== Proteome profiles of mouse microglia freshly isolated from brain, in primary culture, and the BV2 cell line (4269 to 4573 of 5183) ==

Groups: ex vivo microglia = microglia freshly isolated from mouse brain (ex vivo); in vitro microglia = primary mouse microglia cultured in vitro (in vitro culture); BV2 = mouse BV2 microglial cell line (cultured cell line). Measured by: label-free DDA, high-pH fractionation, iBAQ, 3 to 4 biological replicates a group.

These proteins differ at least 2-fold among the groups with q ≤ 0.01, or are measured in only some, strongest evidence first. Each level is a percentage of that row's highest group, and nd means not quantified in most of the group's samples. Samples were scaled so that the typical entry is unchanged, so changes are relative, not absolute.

Symbol	ex vivo microglia	in vitro microglia	BV2
Bclaf3	100	nd	25
Cdk17	28	100	74
Ddx3x/D1Pas1	43	66	100
Wars1	40	68	100
Ugdh	34	100	49
Pggt1b	100	53	32
Ilk	84	100	37
Dpysl3	47	100	nd
P4ha2	nd	100	33
Ciao1	32	38	100
Akt1s1	25	100	61
Pkn1	52	100	41
Apobec1	27	100	32
Mfge8	34	39	100
Tmem120a	31	100	68
Prdx3	56	37	100
Srprb	37	61	100
Idh1	38	100	64
Tubb4b	100	49	35
Rragc	38	100	54
Rps6kb2	73	23	100
Fdxr	35	37	100
Irf2bpl	100	40	40
Csnk1g2	22	100	nd
Cux1	100	50	36
Taok3	34	100	33
Plcd1	100	38	nd
Edc4	40	85	100
Ckap4	42	100	66
Psme3	92	38	100
Ccdc71	100	nd	29
Ndufaf7	35	32	100
Gclc	40	100	47
Cops6	98	47	100
Plcl2	100	51	36
Mat2b	100	45	38
Tln1	52	100	44
Sh3bgrl3	100	32	65
Ghdc	100	25	35
Ube2d1	100	58	26
Ppa2	100	43	79
Ttc28	100	23	nd
Tmem9b	24	76	100
Chic2	nd	22	100
Mapk14	100	76	44
Eef1a1	61	100	46
Ipo9	41	50	100
Chd6	100	nd	21
Snap29	37	100	65
Ndufb5	73	32	100
Eny2	100	27	90
Msi2	100	34	31
Lcp2	86	100	39
Vapb	43	45	100
Ywhaz	100	69	39
Eif4e3	100	34	28
Palmd	24	100	nd
Wwox	31	100	32
Casp8	47	100	45
Nr2c2ap	29	61	100
Reep5	100	90	40
Gtf2b	100	40	56
Creld2	39	73	100
Alg5	38	100	30
Pcca	100	99	46
Prkaca	32	100	51
Pik3r1	80	100	36
Lypla2	100	39	63
Exosc8	100	32	62
Acbd3	100	93	40
Nras	31	100	65
Eno3	100	33	99
Vps37b	100	56	32
Mpst	61	32	100
Pus1	68	40	100
Suclg1	100	37	82
Cdipt	81	100	39
Plcb3	84	100	39
Ikbkg	31	100	59
Ppp1r12c	100	90	37
Helb	77	37	100
Rdh11	36	100	100
Grm3	100	25	nd
Emg1	69	22	100
Dhx57	100	33	41
Tubgcp2	92	36	100
Nedd4l	36	100	94
Abcf3	27	62	100
Nipsnap3b	51	100	34
Reps2	nd	100	35
Gtf2f1	64	34	100
Tmem256	36	100	76
Strn	41	100	67
Trim35	100	33	25
Plekha1	98	100	33
Selenoi	32	100	88
Tbc1d22a	65	100	40
Rer1	100	100	36
Selenof	100	37	89
Arhgef1	40	100	54
Arpp19	40	91	100
Gab2	88	100	32
Tmem104	37	100	31
rp9	100	nd	23
Ccm2	86	100	26
Tsc22d4	35	100	41
Ssr1	48	100	91
Usp25	36	100	48
Atp5me	77	30	100
Acadl	43	100	52
Ptdss2	100	25	29
Znf431	100	nd	25
Usp12	35	100	40
Zfyve21	100	nd	27
Sidt2	25	100	58
Zbtb21	100	26	87
Acat1	89	41	100
Cfl1	94	100	46
Cd82	100	81	32
Znhit1	100	nd	23
Slc7a1	23	100	78
Bag6	40	62	100
Rab33b	94	100	27
Npm1	87	37	100
Fto	100	32	52
Golgb1	100	43	51
Dip2c	23	46	100
Smyd5	51	31	100
Ptpn2	100	36	83
Lrch4	40	100	63
Prkag1	61	100	35
Rab24	35	76	100
Avl9	34	100	75
Edem2	28	59	100
Copz1	41	30	100
Caap1	100	34	36
Arpc1b	48	100	42
U2af2	100	39	52
Rnf149	nd	100	28
Zfpl1	100	43	40
Pycard	100	39	nd
Rps6ka3	75	100	44
Selenbp1	100	44	62
Hras	69	100	41
Camk2d	71	100	47
Arl3	33	100	87
Asph	100	85	41
Hook3	54	100	34
Stxbp5	35	64	100
Katnb1	25	38	100
Pitpnm1	34	100	49
Oxa1l	33	28	100
Fem1aa/Fem1al	23	nd	100
Rbpms2	25	100	52
Kiaa0319l	100	29	24
Nfatc2	100	40	52
Ahsa2	24	63	100
Ano10	49	100	29
Pin4	48	36	100
Ptges2	31	40	100
Prmt9	66	27	100
Serpinb8	nd	49	100
Npc1	51	100	43
Hfe	29	100	73
Osgep	100	39	37
Arfgap1	40	72	100
Ube2w	25	nd	100
Nagk	39	100	42
Gsr	45	100	61
Osbpl11	39	100	37
Ptges3	96	33	100
Ykt6	99	100	44
Atp2a3	100	26	nd
Klhl9	28	100	90
Snrpb/Snrpn	100	41	34
Tarbp1	53	28	100
Abracl	43	25	100
P4hb	45	100	65
Sbf2	100	64	28
Rraga/Rragb	55	100	40
Nherf2	100	25	nd
Mapkapk2	39	100	45
Plcg1	55	38	100
Tank	27	34	100
Atp5mk	67	46	100
Rtcb	100	63	45
Psip1	100	30	44
Eipr1	42	100	97
Atp5f1b	49	100	85
Erp29	44	100	79
Sypl1	100	52	35
Cox6b1	48	34	100
Cisd1	58	43	100
Rbm8a	100	41	59
Mix23	35	60	100
Stau1	100	83	40
Nop53	100	35	37
Ptpre	48	100	38
Eogt	100	82	34
Mvk	32	26	100
Ppp1r12b	25	90	100
Ldb1	100	nd	31
Pibf1	100	36	29
Zpr1	37	38	100
Cog5	39	66	100
Ppm1h	84	100	38
Daam1	25	67	100
Mettl18	25	nd	100
Osbpl1a	100	71	31
Kif1b	33	100	79
Arl8b	51	100	49
Med4	74	25	100
Surf6	100	47	35
Cd200r4	nd	27	100
Htra2	38	46	100
Memo1	33	53	100
Rnf126	33	30	100
Celf1	83	30	100
Rhbdd1	32	56	100
Dennd10	40	100	54
Ubfd1	26	55	100
Pex11b	50	36	100
Fntb	26	30	100
Nup62	92	43	100
Sike1	25	27	100
Cryzl2	100	37	nd
Tsc2	34	53	100
Zbtb18	100	nd	31
Snrnp27	100	25	31
Galnt7	36	100	72
Pwwp3a	100	nd	29
Trip11	100	80	41
Dctn5	60	100	40
Pygb	100	98	44
Alox5	100	32	nd
Huwe1	54	41	100
Depdc5	99	28	100
Hprt1	47	100	67
Dennd6a	49	100	31
Pafah1b1	46	100	44
Mtf2	100	nd	35
Sars2	31	49	100
Ddx3y	35	100	50
Sgpl1	56	100	43
Gpr137b	nd	100	38
Nsun6	100	42	38
Rad23b	100	65	40
Braf	29	68	100
Mtnd1	28	100	92
Tmem94	78	100	25
Rpl32	44	34	100
Atp1a1	52	100	44
Ptrh2	41	45	100
Ercc2	97	33	100
Tsc1	35	49	100
Cul4a	57	33	100
Atg4a	nd	31	100
Psmd10	74	31	100
Fsaf1	61	25	100
Bltp2	100	26	30
Abcf2	38	68	100
Prkd2	76	100	25
Esyt2	27	100	56
Rnps1	100	51	36
Nf1	100	88	34
Tbce	34	100	37
Calu	59	100	43
Sec23ip	47	100	100
Lilrb4a	nd	100	38
Mdh2	45	72	100
Polg2	28	nd	100
P2ry13	100	39	nd
Lemd2	83	100	32
Farsb	46	65	100
Snx15	49	37	100
Plaa	45	55	100
Tpd52l2	37	100	76
Pigs	42	100	43
Tmem222	31	100	60
Stam2	41	100	35
Osbpl7	30	100	58
Sar1a	32	100	91
Gstm1	62	36	100
Stxbp3	39	100	37
Smg6	100	39	34
Cnpy3	100	89	34
Rdh14	100	82	25
Sec11a	38	100	28
Fam219a	nd	31	100
Gnb1	100	100	47
Q8WUR0	79	100	27
Itpr3	100	31	61
Hars1	43	97	100
Mapre1	100	74	47
Hint1	43	48	100
Anxa7	63	100	43
Ecsit	27	50	100
Dgke	29	52	100
Strip1	41	100	64
Sdhaf1	100	nd	28
Emc6	47	100	28
Impact	33	100	51
Rassf2	56	100	46
Ifrd1	nd	26	100
Tec	29	76	100